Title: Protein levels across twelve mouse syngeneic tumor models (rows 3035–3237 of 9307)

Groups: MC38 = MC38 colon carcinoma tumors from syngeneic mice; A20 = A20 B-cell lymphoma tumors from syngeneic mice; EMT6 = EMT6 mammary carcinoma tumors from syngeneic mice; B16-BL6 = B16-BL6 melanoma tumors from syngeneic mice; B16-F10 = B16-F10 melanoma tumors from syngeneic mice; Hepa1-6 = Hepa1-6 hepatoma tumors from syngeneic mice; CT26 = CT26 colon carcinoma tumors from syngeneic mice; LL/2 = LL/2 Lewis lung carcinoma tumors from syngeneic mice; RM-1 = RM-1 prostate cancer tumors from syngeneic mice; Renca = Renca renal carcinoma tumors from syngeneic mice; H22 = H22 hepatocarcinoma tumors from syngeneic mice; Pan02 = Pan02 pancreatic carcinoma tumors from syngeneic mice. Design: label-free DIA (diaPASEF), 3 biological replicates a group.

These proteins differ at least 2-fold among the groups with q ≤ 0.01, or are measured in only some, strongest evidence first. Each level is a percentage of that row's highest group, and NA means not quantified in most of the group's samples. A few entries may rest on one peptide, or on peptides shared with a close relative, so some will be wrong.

gene_name	description	MC38	A20	EMT6	B16-BL6	B16-F10	Hepa1-6	CT26	LL/2	RM-1	Renca	H22	Pan02
Acad8	Isobutyryl-CoA dehydrogenase, mitochondrial	50	32	40	71	100	54	45	81	52	24	38	66
Fchsd2	F-BAR and double SH3 domains protein 2	34	100	34	32	28	61	30	35	22	19	40	45
Il10rb	Interleukin-10 receptor subunit beta	34	27	23	86	100	16	22	32	24	26	35	27
Snap29	Synaptosomal-associated protein 29	28	33	31	72	64	26	39	40	37	100	36	24
Fbxo30	F-box only protein 30	75	22	84	100	64	82	43	55	62	67	72	45
Slc43a1	Large neutral amino acids transporter small subunit 3	7	31	14	21	100	9	12	15	8	12	8	10
Pet100	Protein PET100 homolog, mitochondrial	33	43	17	80	100	16	17	18	16	27	23	25
Prrx2	Paired mesoderm homeobox protein 2	7	NA	58	26	23	9	100	75	20	NA	14	55
Pfn2	Profilin-2	55	100	22	52	35	20	66	15	22	16	27	39
Ckap2	Cytoskeleton-associated protein 2	37	33	37	49	32	35	100	36	27	43	71	19
Jagn1	Protein jagunal homolog 1	23	25	24	68	100	28	46	21	28	49	29	28
Crat	Carnitine O-acetyltransferase	44	35	40	44	32	35	66	68	25	100	95	72
Mvb12b	Multivesicular body subunit 12B	32	12	78	91	100	17	59	23	56	21	17	29
Get4	Golgi to ER traffic protein 4 homolog	24	43	53	46	45	33	47	32	35	52	100	35
Poli	DNA polymerase iota	38	100	55	31	27	68	50	27	20	51	12	21
Dennd10	DENN domain-containing protein 10	59	34	61	38	28	68	60	60	52	100	56	89
Eif1ax	Eukaryotic translation initiation factor 1A, X-chromosomal	100	90	52	36	23	50	61	54	57	60	99	37
Asah2	Neutral ceramidase	51	17	47	78	58	78	49	60	100	34	31	63
Hsd17b10	3-hydroxyacyl-CoA dehydrogenase type-2	91	43	58	24	29	51	86	100	80	66	65	47
Vegfd	Vascular endothelial growth factor D	NA	NA	18	NA	NA	16	13	19	15	100	7	6
Phf11	PHD finger protein 11	20	11	41	22	12	20	100	13	89	16	52	53
Aco2	Aconitate hydratase, mitochondrial	26	28	38	52	44	21	51	24	30	100	36	36
Otub1	Ubiquitin thioesterase OTUB1	63	50	63	38	23	100	51	57	54	49	49	74
Cfd	Complement factor D	15	19	73	99	40	88	31	18	32	42	100	80
Pip4k2a	Phosphatidylinositol 5-phosphate 4-kinase type-2 alpha	43	45	43	20	30	32	41	56	22	83	78	100
Nusap1	Nucleolar and spindle-associated protein 1	24	100	25	40	35	30	43	42	54	42	63	14
Cpxm2	Inactive carboxypeptidase-like protein X2	36	23	48	74	49	45	13	21	46	30	82	100
Il18	Interleukin-18	33	18	54	31	13	23	21	30	53	30	22	100
Ndufaf4	NADH dehydrogenase [ubiquinone] 1 alpha subcomplex assembly factor 4	59	59	21	73	100	50	53	38	29	34	37	27
Ndufaf1	Complex I intermediate-associated protein 30, mitochondrial	45	49	23	69	100	28	34	45	33	65	23	33
Ankrd40	Ankyrin repeat domain-containing protein 40	25	21	32	44	42	63	26	35	57	100	27	46
Ddx21	Nucleolar RNA helicase 2	83	100	41	37	46	51	45	58	45	41	65	20
Nf1	Neurofibromin	62	30	57	75	85	66	57	38	100	43	29	70
Nmral1	NmrA-like family domain-containing protein 1	29	100	25	33	26	38	29	37	28	66	24	37
Lnpep	Leucyl-cystinyl aminopeptidase	45	29	100	53	32	21	68	67	52	54	96	36
Ttc7a	Tetratricopeptide repeat protein 7A	74	100	73	43	32	60	68	53	23	76	44	67
Acsbg1	Long-chain-fatty-acid--CoA ligase ACSBG1	16	13	22	89	15	100	NA	18	15	11	2	19
Dpep2	Dipeptidase 2	21	8	27	NA	NA	11	100	28	14	21	19	20
Pnpt1	Polyribonucleotide nucleotidyltransferase 1, mitochondrial	32	64	33	51	49	58	57	100	54	35	89	25
Pdk1	[Pyruvate dehydrogenase (acetyl-transferring)] kinase isozyme 1, mitochondrial	51	78	100	93	98	51	100	78	90	52	20	46
Mtmr4	Phosphatidylinositol-3,5-bisphosphate 3-phosphatase MTMR4	34	100	29	61	65	20	19	30	29	16	28	24
Macir	Macrophage immunometabolism regulator	17	15	27	7	8	100	40	34	60	17	18	36
Hexb	Beta-hexosaminidase subunit beta	70	27	69	50	49	33	26	40	25	62	67	100
Tmem242	Transmembrane protein 242	36	20	26	90	100	23	35	36	32	44	42	17
Ms4a6b	Membrane-spanning 4-domains subfamily A member 6B	75	21	73	16	18	17	76	56	40	100	77	56
Kdm5c	Lysine-specific demethylase 5C	69	46	43	30	36	39	38	40	93	31	100	39
Ccdc88b	Coiled-coil domain-containing protein 88B	77	82	73	13	14	57	43	57	26	36	69	100
Fbxo7	F-box only protein 7	30	28	30	100	43	29	41	44	19	51	35	59
Nop14	Nucleolar protein 14	49	100	28	42	47	36	51	45	56	25	56	20
Set	Protein SET	42	91	49	26	23	65	59	69	60	28	100	52
Il33	Interleukin-33	53	11	42	13	10	37	11	13	15	21	34	100
Lonp1	Lon protease homolog, mitochondrial	30	64	29	41	61	31	62	34	46	100	40	21
Mon2	Protein MON2 homolog	57	30	62	90	47	59	58	55	38	100	55	68
Kif4	Chromosome-associated kinesin KIF4	26	82	52	66	50	38	92	100	39	35	75	31
Pole	DNA polymerase epsilon catalytic subunit A	60	95	35	49	47	24	100	46	42	53	49	29
Clec11a	C-type lectin domain family 11 member A	9	7	22	16	10	20	15	6	10	7	25	100
Gstm7	Glutathione S-transferase Mu 7	NA	NA	64	45	19	9	7	6	100	12	NA	14
Wdr75	WD repeat-containing protein 75	62	100	32	36	57	36	51	89	57	22	33	23
Ralgapb	Ral GTPase-activating protein subunit beta	23	25	31	27	28	100	33	46	29	31	43	36
Osbpl5	Oxysterol-binding protein-related protein 5	100	40	57	36	36	40	70	38	35	51	19	79
Fut10	GDP-fucose protein O-fucosyltransferase 3	60	NA	100	67	51	NA	46	47	36	48	6	NA
Stard4	StAR-related lipid transfer protein 4	60	61	83	76	33	61	55	100	43	86	19	30
Lpcat3	Lysophospholipid acyltransferase 5	51	33	43	100	92	53	25	25	25	46	59	46
Rassf2	Ras association domain-containing protein 2	46	100	99	65	51	33	25	38	16	29	42	66
Arhgef37	Rho guanine nucleotide exchange factor 37	NA	44	40	61	100	33	23	21	19	10	51	16
Alg10b	Dol-P-Glc:Glc(2)Man(9)GlcNAc(2)-PP-Dol alpha-1,2-glucosyltransferase	32	64	35	84	100	22	54	51	39	53	15	53
Clptm1	Putative lipid scramblase CLPTM1	46	44	30	74	100	26	39	24	35	35	28	29
Tmem177	Transmembrane protein 177	53	42	20	71	100	28	44	42	22	80	24	25
Kyat1	Kynurenine--oxoglutarate transaminase 1	15	29	19	19	26	43	25	21	24	100	68	46
Sinhcaf	SIN3-HDAC complex-associated factor	51	100	36	52	57	86	30	49	58	17	43	22
Ift140	Intraflagellar transport protein 140 homolog	77	73	60	59	60	22	67	75	55	75	53	100
Nol8	Nucleolar protein 8	43	100	35	50	72	51	53	49	88	37	82	21
Zeb2	Zinc finger E-box-binding homeobox 2	54	21	50	77	100	24	60	35	52	35	41	58
Tgfb1	Transforming growth factor beta-1 proprotein	54	99	43	21	35	96	34	34	100	73	79	64
Atp6v1e1	V-type proton ATPase subunit E 1	33	39	39	94	100	36	28	26	22	65	44	31
Tfb2m	Dimethyladenosine transferase 2, mitochondrial	63	83	17	71	100	64	53	71	47	31	39	49
Wipf2	WAS/WASL-interacting protein family member 2	16	NA	13	25	22	100	12	14	31	30	32	14
Gtf2i	General transcription factor II-I	31	53	57	100	92	87	65	44	61	28	34	55
Dcxr	L-xylulose reductase	47	40	37	48	33	64	21	52	25	100	41	99
Stx8	Syntaxin-8	42	26	50	73	100	25	37	49	37	47	34	47
Nudt2	Bis(5'-nucleosyl)-tetraphosphatase [asymmetrical]	51	22	43	30	20	100	42	63	35	60	75	43
Dnah3	Dynein axonemal heavy chain 3	NA	100	53	NA	NA	NA	82	NA	NA	85	8	NA
Aamdc	Mth938 domain-containing protein	65	21	28	39	21	62	29	23	25	22	34	100
Parvb	Beta-parvin	71	23	43	100	78	37	77	48	75	29	38	73
Gpd2	Glycerol-3-phosphate dehydrogenase, mitochondrial	45	34	40	22	35	42	61	100	84	80	35	22
Pigl	N-acetylglucosaminyl-phosphatidylinositol de-N-acetylase	40	24	14	100	86	28	31	47	31	50	51	21
Pex11g	Peroxisomal membrane protein 11C	26	48	54	76	75	55	29	19	14	100	26	33
Btd	Biotinidase	25	25	33	57	54	26	58	48	79	100	50	86
Khdrbs3	KH domain-containing, RNA-binding, signal transduction-associated protein 3	NA	NA	7	NA	NA	100	6	8	NA	NA	9	14
Lum	Lumican	24	12	74	19	22	42	14	20	19	25	100	63
Knop1	Lysine-rich nucleolar protein 1	35	48	27	39	56	48	20	26	100	29	54	14
Fas	Tumor necrosis factor receptor superfamily member 6	25	100	71	14	7	22	22	16	13	11	21	50
Agfg2	Arf-GAP domain and FG repeat-containing protein 2	52	53	57	40	19	81	77	67	54	100	99	43
Ewsr1	RNA-binding protein EWS	20	64	26	57	65	100	26	35	56	38	71	23
Fkbp8	Peptidyl-prolyl cis-trans isomerase FKBP8	61	91	87	86	100	24	65	72	75	66	31	66
Tmem63a	Mechanosensitive cation channel TMEM63A	68	41	87	68	57	32	50	100	67	81	23	66
Shfl	Shiftless antiviral inhibitor of ribosomal frameshifting protein homolog	15	100	92	10	15	24	44	24	16	11	19	26
Lman2l	VIP36-like protein	24	39	54	74	100	19	48	51	54	42	24	72
Clec5a	C-type lectin domain family 5 member A	39	25	100	11	10	18	49	28	17	46	69	59
Ndufb8	NADH dehydrogenase [ubiquinone] 1 beta subcomplex subunit 8, mitochondrial	39	43	29	56	100	17	53	33	32	69	23	31
Slc16a1	Monocarboxylate transporter 1	24	48	100	62	58	21	84	59	46	89	81	25
Yipf6	Protein YIPF6	27	45	40	82	100	66	38	49	29	27	25	21
Selenoh	Selenoprotein H	39	64	33	60	77	53	100	54	71	23	48	41
Jag1	Protein jagged-1	15	17	29	23	22	100	20	13	30	17	24	36
Tacc2	Transforming acidic coiled-coil-containing protein 2	44	25	55	23	16	54	63	30	100	45	56	55
Tspan4	Tetraspanin-4	18	7	35	93	100	21	33	18	18	34	29	40
Sema3b	Semaphorin-3B	14	NA	NA	100	66	44	NA	18	NA	32	24	30
Map3k6	Mitogen-activated protein kinase kinase kinase 6	23	42	34	34	27	69	100	22	73	90	37	49
Neil2	Endonuclease 8-like 2	NA	7	NA	100	88	NA	NA	36	NA	45	NA	NA
Fbxo38	F-box only protein 38	26	41	37	32	28	52	40	31	57	29	100	39
Rps6ka1	Ribosomal protein S6 kinase alpha-1	47	41	57	38	23	46	22	23	48	73	100	64
Cxadr	Coxsackievirus and adenovirus receptor homolog	NA	NA	NA	NA	7	100	NA	NA	NA	85	NA	23
Mfsd10	Major facilitator superfamily domain-containing protein 10	26	25	52	20	32	33	100	51	60	27	32	49
Naip2	Baculoviral IAP repeat-containing protein 1b	64	34	100	34	26	80	72	89	21	63	64	91
Atf6b	Cyclic AMP-dependent transcription factor ATF-6 beta	45	100	37	32	51	17	41	47	46	38	28	26
Pepd	Xaa-Pro dipeptidase	58	22	58	45	29	100	57	63	46	62	53	82
Farp2	FERM, ARHGEF and pleckstrin domain-containing protein 2	51	23	44	74	82	52	41	100	73	82	39	74
Nop53	Ribosome biogenesis protein NOP53	90	98	38	69	92	29	32	66	100	31	83	20
Pkhd1l1	Fibrocystin-L	100	20	45	21	34	35	8	35	13	31	67	79
Ciapin1	Anamorsin	37	67	75	41	42	100	61	38	27	58	89	26
Rbm4b	RNA-binding protein 4B	41	100	27	36	56	10	19	18	37	56	19	39
Polr1g	DNA-directed RNA polymerase I subunit RPA34	50	100	36	44	47	47	41	55	66	42	95	21
Hjurp	Holliday junction recognition protein	38	88	26	34	44	41	58	100	36	30	39	16
Ccpg1	Cell cycle progression protein 1	43	38	31	53	100	18	32	37	25	31	21	40
Pter	N-acetyltaurine hydrolase	30	22	33	46	22	65	100	47	49	41	50	25
Tex30	Testis-expressed protein 30	39	100	20	39	34	29	30	65	25	33	45	21
Mettl16	RNA N(6)-adenosine-methyltransferase METTL16	64	100	25	32	35	37	42	59	54	23	28	30
Kif23	Kinesin-like protein KIF23	46	87	38	48	55	36	75	66	39	32	100	20
Anxa11	Annexin A11	25	24	45	23	24	28	43	57	42	100	67	28
Nop2	28S rRNA (cytosine-C(5))-methyltransferase	40	100	38	46	57	46	54	55	53	30	45	21
Cotl1	Coactosin-like protein	51	26	50	74	26	53	19	38	24	37	35	100
Uqcrh	Cytochrome b-c1 complex subunit 6, mitochondrial	17	22	23	68	100	18	38	25	23	25	24	19
Cryl1	Lambda-crystallin homolog	54	23	62	44	37	42	40	53	19	47	47	100
Esco2	N-acetyltransferase ESCO2	27	100	16	28	25	18	38	26	17	42	72	17
Chchd4	Mitochondrial intermembrane space import and assembly protein 40	36	67	22	78	100	29	33	25	27	27	27	20
Pask	PAS domain-containing serine/threonine-protein kinase	47	76	32	35	21	29	100	83	42	63	50	36
Atp1a2	Sodium/potassium-transporting ATPase subunit alpha-2	27	46	37	95	100	25	55	38	35	68	48	32
Smyd3	Histone-lysine N-methyltransferase SMYD3	56	100	30	37	32	51	43	48	32	22	34	51
Trir	Telomerase RNA component interacting RNase	13	65	44	85	81	64	36	32	100	77	85	10
Camlg	Guided entry of tail-anchored proteins factor CAMLG	38	22	23	64	100	16	26	33	23	47	20	46
Fdft1	Squalene synthase	39	43	76	62	100	23	78	32	36	21	23	31
Sema4d	Semaphorin-4D	22	100	44	19	14	23	26	19	23	28	33	34
Ttk	Dual specificity protein kinase TTK	34	62	26	26	26	31	43	40	27	32	100	20
Usp16	Ubiquitin carboxyl-terminal hydrolase 16	38	38	31	49	35	100	33	25	36	64	44	34
Npepl1	Probable aminopeptidase NPEPL1	22	33	38	27	21	100	42	36	52	34	37	52
Cox7a1	Cytochrome c oxidase subunit 7A1, mitochondrial	20	39	14	22	22	18	46	21	9	32	100	64
Lrrk1	Leucine-rich repeat serine/threonine-protein kinase 1	93	99	31	34	33	41	28	34	25	38	39	100
Srsf9	Serine/arginine-rich splicing factor 9	55	100	37	42	53	26	40	44	68	27	24	47
Psrc1	Proline/serine-rich coiled-coil protein 1	17	NA	23	100	51	72	18	7	9	11	NA	11
Surf6	Surfeit locus protein 6	53	100	33	48	65	20	35	43	83	40	30	22
Hars1	Histidine--tRNA ligase, cytoplasmic	48	73	63	38	20	48	86	51	46	61	100	50
Yars2	Tyrosine--tRNA ligase, mitochondrial	89	100	33	49	57	49	52	70	57	66	26	30
Aspscr1	Tether containing UBX domain for GLUT4	56	45	48	71	50	72	46	64	23	62	100	66
Cdh11	Cadherin-11	10	15	28	12	13	33	11	7	11	13	53	100
Fyco1	FYVE and coiled-coil domain-containing protein 1	77	26	47	94	76	35	42	46	46	51	44	100
Slc4a10	Sodium-driven chloride bicarbonate exchanger	33	47	47	94	100	34	36	36	51	12	78	37
Dffb	DNA fragmentation factor subunit beta	15	100	13	NA	NA	20	8	15	11	18	15	15
Hspa13	Heat shock 70 kDa protein 13	79	29	52	100	86	26	46	52	63	42	36	65
Pgrmc1	Membrane-associated progesterone receptor component 1	100	40	40	82	97	39	96	75	61	24	33	47
Shc1	SHC-transforming protein 1	26	23	54	32	25	48	44	41	100	36	30	35
Znf687	Zinc finger protein 687	29	42	35	70	94	64	41	47	100	36	26	32
Cpb2	Carboxypeptidase B2	9	11	100	25	23	37	22	9	50	20	87	36
Npc1	NPC intracellular cholesterol transporter 1	50	20	40	100	94	23	32	37	30	36	30	44
Pxmp4	Peroxisomal membrane protein 4	20	63	32	26	37	40	18	37	40	100	32	39
B4galt4	Beta-1,4-galactosyltransferase 4	24	NA	33	100	92	9	NA	14	9	NA	NA	6
Traf7	E3 ubiquitin-protein ligase TRAF7	32	32	45	24	29	34	34	100	34	34	44	36
Skp2	S-phase kinase-associated protein 2	60	47	12	32	28	28	20	46	30	16	100	16
Coro1b	Coronin-1B	80	54	81	34	22	77	62	62	44	72	60	100
Atg3	Ubiquitin-like-conjugating enzyme ATG3	55	49	46	69	39	47	43	34	22	100	52	53
Snta1	Alpha-1-syntrophin	19	10	42	72	33	27	43	11	13	100	37	57
Dnajb2	DnaJ homolog subfamily B member 2	100	19	64	78	74	40	70	38	35	74	38	59
Scrib	Protein scribble homolog	31	43	40	74	100	46	59	40	49	85	36	47
Ythdc1	YTH domain-containing protein 1	53	100	26	45	61	30	33	51	56	24	22	24
Ankmy2	Ankyrin repeat and MYND domain-containing protein 2	38	22	60	68	57	39	35	79	72	100	40	93
Q9D937	Uncharacterized protein C11orf98 homolog	100	82	45	26	23	15	27	66	80	46	15	18
Arhgap17	Rho GTPase-activating protein 17	55	93	58	46	26	79	59	55	87	100	65	63
Hsph1	Heat shock protein 105 kDa	35	38	56	52	30	45	40	48	26	26	100	25
Tmcc2	Transmembrane and coiled-coil domains protein 2	20	27	20	72	100	26	27	18	16	20	31	22
Anks1a	Ankyrin repeat and SAM domain-containing protein 1A	64	25	52	100	90	79	39	65	53	35	72	55
Gpsm2	G-protein-signaling modulator 2	28	29	100	52	44	18	41	52	42	24	39	27
Rab7a	Ras-related protein Rab-7a	49	35	37	100	100	31	41	33	33	52	35	33
Ep300	Histone acetyltransferase p300	57	22	70	56	51	76	50	71	100	82	77	86
Atp1a1	Sodium/potassium-transporting ATPase subunit alpha-1	27	45	38	87	100	24	58	37	34	70	53	28
Bclaf3	BCLAF1 and THRAP3 family member 3	63	100	23	38	63	25	47	66	41	36	19	23
Nrip2	Nuclear receptor-interacting protein 2	NA	NA	32	5	NA	3	NA	NA	NA	100	4	NA
Rbks	Ribokinase	17	53	18	19	17	34	15	20	12	25	100	24
Atp1b2	Sodium/potassium-transporting ATPase subunit beta-2	10	22	10	100	62	38	11	11	12	19	23	29
Gdi2	Rab GDP dissociation inhibitor beta	59	90	71	35	28	100	48	71	61	66	85	100
Klhdc8a	Kelch domain-containing protein 8A	3	3	10	22	100	5	11	9	5	8	4	6
Ap2a2	AP-2 complex subunit alpha-2	99	29	74	33	26	82	72	67	56	79	71	100
Ipo9	Importin-9	100	38	51	78	51	63	25	71	45	70	66	70
Lzic	Protein LZIC	60	100	37	45	22	77	65	59	58	65	61	60
Lrrc8e	Volume-regulated anion channel subunit LRRC8E	91	9	47	15	20	18	NA	36	42	100	57	48
Kif3b	Kinesin-like protein KIF3B	52	26	78	61	51	84	58	67	74	100	50	81
Ercc6l	DNA excision repair protein ERCC-6-like	53	54	39	100	61	27	43	69	39	28	71	27
Npr2	Atrial natriuretic peptide receptor 2	15	18	42	100	82	37	41	12	15	NA	10	25
Snx33	Sorting nexin-33	31	21	48	43	67	33	31	32	40	100	44	85
Bach1	Transcription regulator protein BACH1	58	16	40	44	29	69	52	59	100	43	67	58
Slc27a6	Long-chain fatty acid transport protein 6	13	9	14	41	53	9	15	4	11	17	37	100
Fkrp	Ribitol 5-phosphate transferase FKRP	61	43	66	55	100	25	83	29	57	29	20	48
Abcb8	Mitochondrial potassium channel ATP-binding subunit	20	27	23	85	100	27	61	29	27	23	25	33
Top1	DNA topoisomerase 1	41	100	37	31	35	43	30	33	51	29	93	26
Acsl4	Long-chain-fatty-acid--CoA ligase 4	63	35	39	23	29	24	47	48	43	50	100	39